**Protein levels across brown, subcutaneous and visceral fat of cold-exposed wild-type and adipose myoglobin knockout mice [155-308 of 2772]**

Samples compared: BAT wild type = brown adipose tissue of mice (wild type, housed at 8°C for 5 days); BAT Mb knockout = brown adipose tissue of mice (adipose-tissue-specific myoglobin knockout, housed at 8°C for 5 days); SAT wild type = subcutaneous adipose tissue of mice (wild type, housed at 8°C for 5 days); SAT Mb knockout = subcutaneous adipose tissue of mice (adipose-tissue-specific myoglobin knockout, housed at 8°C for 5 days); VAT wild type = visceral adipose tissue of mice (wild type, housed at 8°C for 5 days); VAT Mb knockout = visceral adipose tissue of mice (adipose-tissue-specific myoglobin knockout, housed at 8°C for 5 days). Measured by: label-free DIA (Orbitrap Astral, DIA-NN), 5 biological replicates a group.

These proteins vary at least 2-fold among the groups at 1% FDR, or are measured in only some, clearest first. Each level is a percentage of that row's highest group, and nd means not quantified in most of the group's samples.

| symbol | protein name | BAT wild type | BAT Mb knockout | SAT wild type | SAT Mb knockout | VAT wild type | VAT Mb knockout |
| --- | --- | --- | --- | --- | --- | --- | --- |
| Dhodh | Dihydroorotate dehydrogenase (quinone), mitochondrial | 100 | 89 | 11 | 11 | 10 | 9 |
| Ndufa4 | Cytochrome c oxidase subunit NDUFA4 | 100 | 93 | 8 | 6 | 7 | 8 |
| Sirt3 | NAD-dependent protein deacetylase sirtuin-3 | 98 | 100 | 9 | 9 | 6 | 7 |
| Fbp2 | Fructose-1,6-bisphosphatase isozyme 2 | 100 | 83 | 7 | 6 | 5 | 5 |
| Ndufs3 | NADH dehydrogenase [ubiquinone] iron-sulfur protein 3, mitochondrial | 100 | 90 | 12 | 9 | 9 | 8 |
| Ndufa10 | NADH dehydrogenase [ubiquinone] 1 alpha subcomplex subunit 10, mitochondrial | 100 | 93 | 11 | 10 | 9 | 10 |
| Ndufb11 | NADH dehydrogenase [ubiquinone] 1 beta subcomplex subunit 11, mitochondrial | 100 | 76 | 7 | 8 | 6 | 6 |
| Sdhb | Succinate dehydrogenase [ubiquinone] iron-sulfur subunit, mitochondrial | 100 | 82 | 10 | 8 | 8 | 9 |
| Pnkd | Probable thioesterase PNKD | 88 | 100 | 2 | 3 | 2 | 2 |
| Glrx2 | Glutaredoxin-2, mitochondrial | 99 | 100 | 10 | 8 | 9 | 9 |
| Retn | Resistin | 4 | 4 | 100 | 97 | 82 | 75 |
| Echs1 | Enoyl-CoA hydratase, mitochondrial | 100 | 84 | 13 | 9 | 8 | 7 |
| Rdh13 | Retinol dehydrogenase 13 | 100 | 99 | 11 | 12 | 12 | 11 |
| Cox6b1 | Cytochrome c oxidase subunit 6B1 | 100 | 94 | 9 | 9 | 8 | 9 |
| Cox10 | Protoheme IX farnesyltransferase, mitochondrial | 96 | 100 | 10 | 10 | 12 | 8 |
| Mtnd4 | NADH-ubiquinone oxidoreductase chain 4 | 100 | 85 | 8 | 8 | 6 | 6 |
| Coq5 | 2-methoxy-6-polyprenyl-1,4-benzoquinol methylase, mitochondrial | 94 | 100 | 13 | 10 | 9 | 9 |
| Rnasel | 2-5A-dependent ribonuclease | 10 | 9 | 100 | 89 | 76 | 85 |
| Mrps34 | Small ribosomal subunit protein mS34 | 94 | 100 | 12 | 14 | 10 | 12 |
| Ndufs1 | NADH-ubiquinone oxidoreductase 75 kDa subunit, mitochondrial | 100 | 94 | 14 | 10 | 9 | 10 |
| Sod2 | Superoxide dismutase [Mn], mitochondrial | 100 | 100 | 8 | 8 | 8 | 8 |
| Pdk2 | [Pyruvate dehydrogenase (acetyl-transferring)] kinase isozyme 2, mitochondrial | 97 | 100 | 16 | 12 | 11 | 10 |
| Slc25a32 | Solute carrier family 25 member 32 | 100 | 95 | 10 | 9 | 9 | 9 |
| Uqcrh | Cytochrome b-c1 complex subunit 6, mitochondrial | 89 | 100 | 3 | 6 | 3 | 2 |
| Isca1 | Iron-sulfur cluster assembly 1 homolog, mitochondrial | 98 | 100 | 14 | 12 | 9 | 10 |
| Hadh | Hydroxyacyl-coenzyme A dehydrogenase, mitochondrial | 100 | 95 | 11 | 8 | 8 | 7 |
| Ndufv2 | NADH dehydrogenase [ubiquinone] flavoprotein 2, mitochondrial | 100 | 100 | 8 | 8 | 8 | 8 |
| Ppa2 | Inorganic pyrophosphatase 2, mitochondrial | 100 | 100 | 15 | 16 | 11 | 10 |
| Ddhd2 | Triacylglycerol hydrolase DDHD2 | 99 | 100 | 11 | 12 | 8 | 8 |
| Grpel1 | GrpE protein homolog 1, mitochondrial | 100 | 85 | 9 | 9 | 9 | 9 |
| Ndufa7 | NADH dehydrogenase [ubiquinone] 1 alpha subcomplex subunit 7 | 100 | 76 | 9 | 7 | 7 | 8 |
| Samm50 | Sorting and assembly machinery component 50 homolog | 100 | 96 | 15 | 13 | 12 | 12 |
| Timm23 | Mitochondrial import inner membrane translocase subunit Tim23 | 94 | 100 | 11 | 10 | 8 | 10 |
| Sars2 | Serine--tRNA ligase, mitochondrial | 100 | 95 | 15 | 15 | 12 | 11 |
| Cox7a2l | Cytochrome c oxidase subunit 7A2-like, mitochondrial | 100 | 90 | 10 | 7 | 8 | 10 |
| Ndufb4 | NADH dehydrogenase [ubiquinone] 1 beta subcomplex subunit 4 | 100 | 83 | 12 | 9 | 8 | 8 |
| Acadm | Medium-chain specific acyl-CoA dehydrogenase, mitochondrial | 98 | 100 | 17 | 15 | 11 | 10 |
| Mtch2 | Mitochondrial carrier homolog 2 | 100 | 94 | 12 | 12 | 10 | 10 |
| Ugt1a7 | UDP-glucuronosyltransferase 1A7 | 5 | 5 | 59 | 61 | 70 | 100 |
| Alcam | CD166 antigen | 9 | 8 | 63 | 92 | 81 | 100 |
| Cisd3 | CDGSH iron-sulfur domain-containing protein 3, mitochondrial | 97 | 100 | 8 | 10 | 7 | 9 |
| Ndufv3 | NADH dehydrogenase [ubiquinone] flavoprotein 3, mitochondrial | 100 | 76 | 6 | 5 | 6 | 5 |
| Ndufs4 | NADH dehydrogenase [ubiquinone] iron-sulfur protein 4, mitochondrial | 100 | 96 | 8 | 9 | 7 | 7 |
| Ndufs7 | NADH dehydrogenase [ubiquinone] iron-sulfur protein 7, mitochondrial | 100 | 88 | 11 | 8 | 8 | 7 |
| Ndufb5 | NADH dehydrogenase [ubiquinone] 1 beta subcomplex subunit 5, mitochondrial | 100 | 96 | 9 | 9 | 8 | 7 |
| Mrpl40 | Large ribosomal subunit protein mL40 | 98 | 100 | 5 | 7 | 11 | 10 |
| Diablo | Diablo IAP-binding mitochondrial protein | 100 | 90 | 9 | 10 | 12 | 11 |
| Ghitm | Growth hormone-inducible transmembrane protein | 100 | 95 | 12 | 9 | 9 | 8 |
| Pccb | Propionyl-CoA carboxylase beta chain, mitochondrial | 100 | 80 | 11 | 10 | 9 | 9 |
| Rmnd1 | Required for meiotic nuclear division protein 1 homolog | 100 | 93 | 10 | 9 | 9 | 9 |
| Comtd1 | Catechol O-methyltransferase domain-containing protein 1 | 100 | 94 | 7 | 6 | 8 | 8 |
| Rtn4ip1 | NAD(P)H oxidoreductase RTN4IP1, mitochondrial | 100 | 83 | 13 | 11 | 10 | 10 |
| Ca5b | Carbonic anhydrase 5B, mitochondrial | 10 | 10 | 100 | 97 | 75 | 84 |
| Hspd1 | 60 kDa heat shock protein, mitochondrial | 100 | 95 | 14 | 12 | 12 | 11 |
| Acads | Short-chain specific acyl-CoA dehydrogenase, mitochondrial | 100 | 84 | 13 | 11 | 8 | 9 |
| Mdh2 | Malate dehydrogenase, mitochondrial | 100 | 91 | 13 | 10 | 10 | 9 |
| Ldhb | L-lactate dehydrogenase B chain | 100 | 85 | 11 | 7 | 8 | 7 |
| Tufm | Elongation factor Tu, mitochondrial | 100 | 91 | 13 | 13 | 12 | 13 |
| Mmd | Monocyte to macrophage differentiation factor | 6 | 6 | 100 | 69 | 86 | 68 |
| Abcd2 | ATP-binding cassette sub-family D member 2 | 10 | 12 | 100 | 78 | 68 | 72 |
| Cox5b | Cytochrome c oxidase subunit 5B, mitochondrial | 97 | 100 | 12 | 12 | 9 | 10 |
| Txn2 | Thioredoxin, mitochondrial | 96 | 100 | 7 | 9 | 9 | 5 |
| TCAIM | T-cell activation inhibitor, mitochondrial | 97 | 100 | 14 | 14 | 9 | 11 |
| Timm10b | Mitochondrial import inner membrane translocase subunit Tim10 B | 83 | 100 | 6 | 7 | 6 | 6 |
| Aars2 | Alanine--tRNA ligase, mitochondrial | 88 | 100 | 16 | 15 | 11 | 12 |
| Ecsit | Evolutionarily conserved signaling intermediate in Toll pathway, mitochondrial | 100 | 95 | 14 | 15 | 9 | 9 |
| Acot1 | Acyl-coenzyme A thioesterase 1 | 100 | 95 | 4 | 7 | 4 | 4 |
| Hspa9 | Stress-70 protein, mitochondrial | 100 | 95 | 13 | 13 | 12 | 13 |
| Mrpl45 | Large ribosomal subunit protein mL45 | 100 | 97 | 15 | 15 | 12 | 10 |
| Afg3l1 | Mitochondrial inner membrane m-AAA protease component AFG3L1 | 100 | 94 | 16 | 16 | 13 | 13 |
| Ugt1a6 | UDP-glucuronosyltransferase 1A6 | 9 | 7 | 79 | 94 | 89 | 100 |
| Etfa | Electron transfer flavoprotein subunit alpha, mitochondrial | 100 | 89 | 14 | 11 | 10 | 10 |
| Ndufaf6 | NADH dehydrogenase (ubiquinone) complex I, assembly factor 6 | 100 | 81 | 15 | 12 | 10 | 13 |
| Phgdh | D-3-phosphoglycerate dehydrogenase | 7 | 9 | 75 | 70 | 100 | 99 |
| Mterf2 | Transcription termination factor 2, mitochondrial | 96 | 100 | 14 | 12 | 10 | 10 |
| Acacb | Acetyl-CoA carboxylase 2 | 92 | 100 | 13 | 11 | 7 | 8 |
| Tsfm | Elongation factor Ts, mitochondrial | 92 | 100 | 11 | 12 | 10 | 11 |
| mt-Nd2 | NADH-ubiquinone oxidoreductase chain 2 | 87 | 100 | 7 | 8 | 5 | 6 |
| Sdhc | Succinate dehydrogenase cytochrome b560 subunit, mitochondrial | 100 | 97 | 7 | 5 | 6 | 8 |
| Cox20 | Cytochrome c oxidase assembly protein COX20, mitochondrial | 85 | 100 | 7 | 6 | 6 | 6 |
| Eci1 | Enoyl-CoA delta isomerase 1, mitochondrial | 100 | 82 | 12 | 8 | 8 | 8 |
| Apool | MICOS complex subunit Mic27 | 100 | 85 | 15 | 15 | 12 | 14 |
| Mtnd1 | NADH-ubiquinone oxidoreductase chain 1 | 100 | 84 | 12 | 9 | 7 | 8 |
| Mrps5 | Small ribosomal subunit protein uS5m | 98 | 100 | 15 | 16 | 11 | 12 |
| Ccdc51 | Mitochondrial potassium channel | 100 | 91 | 11 | 13 | 10 | 10 |
| Timm21 | Mitochondrial import inner membrane translocase subunit Tim21 | 100 | 82 | 10 | 8 | 8 | 7 |
| Coq6 | Ubiquinone biosynthesis monooxygenase COQ6, mitochondrial | 100 | 86 | 13 | 10 | 8 | 9 |
| Sdr39u1 | Epimerase family protein SDR39U1 | 100 | 98 | 14 | 9 | 9 | 9 |
| Ndufab1 | Acyl carrier protein, mitochondrial | 100 | 86 | 6 | 11 | 5 | 3 |
| Sts | Steryl-sulfatase | 12 | 12 | 100 | 88 | 69 | 77 |
| Ciapin1 | Anamorsin | 86 | 100 | 9 | 11 | 11 | 11 |
| Egln1 | Egl nine homolog 1 | 100 | 96 | 16 | 13 | 13 | 13 |
| Ndufaf1 | Complex I intermediate-associated protein 30, mitochondrial | 91 | 100 | 13 | 12 | 9 | 8 |
| Timm29 | Mitochondrial import inner membrane translocase subunit Tim29 | 99 | 100 | 11 | 11 | 12 | 11 |
| Lipt1 | Lipoyl amidotransferase LIPT1, mitochondrial | 100 | 77 | 10 | 11 | 9 | 9 |
| Pfkl | ATP-dependent 6-phosphofructokinase, liver type | 95 | 100 | 17 | 15 | 15 | 14 |
| Rab32 | Ras-related protein Rab-32 | 11 | 12 | 72 | 83 | 97 | 100 |
| Ttc19 | Tetratricopeptide repeat protein 19, mitochondrial | 89 | 100 | 13 | 14 | 11 | 12 |
| Mrpl44 | Large ribosomal subunit protein mL44 | 96 | 100 | 15 | 15 | 12 | 11 |
| Ctsz | Cathepsin Z | 100 | 96 | 9 | 12 | 17 | 16 |
| Pam16 | Mitochondrial import inner membrane translocase subunit TIM16 | 100 | 85 | 9 | 11 | 8 | 8 |
| Mrps28 | Small ribosomal subunit protein bS1m | 100 | 93 | 13 | 11 | 10 | 10 |
| Chchd3 | MICOS complex subunit Mic19 | 100 | 94 | 17 | 16 | 14 | 14 |
| Iba57 | Iron-sulfur cluster assembly factor IBA57, mitochondrial | 100 | 84 | 12 | 11 | 11 | 11 |
| Mrps22 | Small ribosomal subunit protein mS22 | 100 | 98 | 17 | 19 | 13 | 13 |
| Ech1 | Delta(3,5)-Delta(2,4)-dienoyl-CoA isomerase, mitochondrial | 100 | 86 | 12 | 11 | 9 | 8 |
| Hk1 | Hexokinase-1 | 90 | 100 | 16 | 15 | 15 | 15 |
| Mrpl24 | Large ribosomal subunit protein uL24m | 86 | 100 | 14 | 16 | 11 | 12 |
| Pdhx | Pyruvate dehydrogenase protein X component, mitochondrial | 100 | 99 | 15 | 11 | 10 | 11 |
| Acat1 | Acetyl-CoA acetyltransferase, mitochondrial | 100 | 92 | 10 | 8 | 8 | 9 |
| Slc27a1 | Long-chain fatty acid transport protein 1 | 7 | 7 | 100 | 88 | 51 | 52 |
| Mtx2 | Metaxin-2 | 92 | 100 | 8 | 9 | 9 | 9 |
| Clpb | Mitochondrial disaggregase | 98 | 100 | 13 | 13 | 13 | 15 |
| Cbr4 | 3-oxoacyl-[acyl-carrier-protein] reductase | 100 | 95 | 16 | 13 | 9 | 11 |
| Ltc4s | Leukotriene C4 synthase | 11 | 11 | 100 | 81 | 95 | 90 |
| Anxa1 | Annexin A1 | 9 | 8 | 51 | 50 | 100 | 81 |
| Ndufb8 | NADH dehydrogenase [ubiquinone] 1 beta subcomplex subunit 8, mitochondrial | 100 | 83 | 8 | 8 | 8 | 6 |
| Sdhaf1 | Succinate dehydrogenase assembly factor 1, mitochondrial | 91 | 100 | 11 | 9 | 9 | 8 |
| Bckdha | 2-oxoisovalerate dehydrogenase subunit alpha, mitochondrial | 100 | 99 | 17 | 13 | 11 | 11 |
| Mcur1 | Mitochondrial calcium uniporter regulator 1 | 100 | 83 | 12 | 10 | 10 | 11 |
| Qrsl1 | Glutamyl-tRNA(Gln) amidotransferase subunit A, mitochondrial | 100 | 98 | 12 | 12 | 11 | 11 |
| Mto1 | 5-taurinomethyluridine-[tRNA] synthase subunit MTO1, mitochondrial | 99 | 100 | 12 | 13 | 12 | 10 |
| Ociad1 | OCIA domain-containing protein 1 | 100 | 85 | 12 | 13 | 13 | 14 |
| Idh2 | Isocitrate dehydrogenase [NADP], mitochondrial | 100 | 94 | 18 | 13 | 12 | 11 |
| Mrpl23 | Large ribosomal subunit protein uL23m | 100 | 96 | 11 | 12 | 11 | 8 |
| Fdx1 | Adrenodoxin, mitochondrial | 100 | 97 | 6 | 5 | 6 | 2 |
| Tmem14c | Transmembrane protein 14C | 100 | 72 | 7 | 6 | 6 | 7 |
| Acad10 | Acyl-CoA dehydrogenase family member 10 | 100 | 86 | 12 | 10 | 10 | 10 |
| Nudt8 | Mitochondrial coenzyme A diphosphatase NUDT8 | 99 | 100 | 13 | 13 | 14 | 15 |
| Slc25a44 | Solute carrier family 25 member 44 | 100 | 89 | 14 | 13 | 11 | 10 |
| Ndufaf8 | NADH dehydrogenase [ubiquinone] 1 alpha subcomplex assembly factor 8 | 100 | 94 | 9 | 9 | 9 | 9 |
| Hsd17b8 | (3R)-3-hydroxyacyl-CoA dehydrogenase | 100 | 96 | 14 | 12 | 9 | 9 |
| Mrps27 | Small ribosomal subunit protein mS27 | 100 | 97 | 12 | 13 | 12 | 12 |
| Ybx2 | Y-box-binding protein 2 | 100 | 72 | 6 | 8 | 5 | 5 |
| Ndufb3 | NADH dehydrogenase [ubiquinone] 1 beta subcomplex subunit 3 | 100 | 98 | 13 | 10 | 9 | 8 |
| Mpc2 | Mitochondrial pyruvate carrier 2 | 90 | 100 | 7 | 8 | 6 | 8 |
| Mrps23 | Small ribosomal subunit protein mS23 | 99 | 100 | 13 | 12 | 11 | 12 |
| Mpc1 | Mitochondrial pyruvate carrier 1 | 100 | 92 | 13 | 11 | 9 | 11 |
| Mtif2 | Translation initiation factor IF-2, mitochondrial | 100 | 98 | 14 | 16 | 14 | 15 |
| Fahd2a | Oxaloacetate tautomerase Fahd2a, mitochondrial | 100 | 94 | 17 | 16 | 10 | 11 |
| Fmc1 | Protein FMC1 homolog | 100 | 95 | 16 | 13 | 10 | 11 |
| Uqcc5 | Ubiquinol-cytochrome c reductase complex assembly factor 5 | 100 | 87 | 8 | 9 | 8 | 8 |
| Pcca | Propionyl-CoA carboxylase alpha chain, mitochondrial | 100 | 90 | 14 | 12 | 11 | 10 |
| Uqcc1 | Ubiquinol-cytochrome c reductase complex assembly factor 1 | 100 | 95 | 12 | 10 | 10 | 11 |
| Lonp1 | Lon protease homolog, mitochondrial | 96 | 100 | 17 | 19 | 14 | 15 |
| Lamb2 | Laminin subunit beta-2 | 16 | 13 | 100 | 93 | 96 | 90 |
| Timm13 | Mitochondrial import inner membrane translocase subunit Tim13 | 100 | 100 | 14 | 12 | 15 | 12 |
| Cars2 | Probable cysteine--tRNA ligase, mitochondrial | 100 | 82 | 11 | 11 | 11 | 11 |
| Msrb2 | Methionine-R-sulfoxide reductase B2, mitochondrial | 100 | 91 | 12 | 14 | 14 | 17 |
| Chchd1 | Small ribosomal subunit protein mS37 | 100 | 100 | 8 | 8 | 9 | 10 |
| Agk | Acylglycerol kinase, mitochondrial | 99 | 100 | 17 | 16 | 13 | 13 |
| Mrps18b | Small ribosomal subunit protein mS40 | 100 | 90 | 12 | 15 | 9 | 12 |
| Oxa1l | Mitochondrial inner membrane protein OXA1L | 100 | 100 | 13 | 11 | 9 | 9 |
| Mrpl34 | Large ribosomal subunit protein bL34m | 100 | 91 | 6 | 5 | 5 | 6 |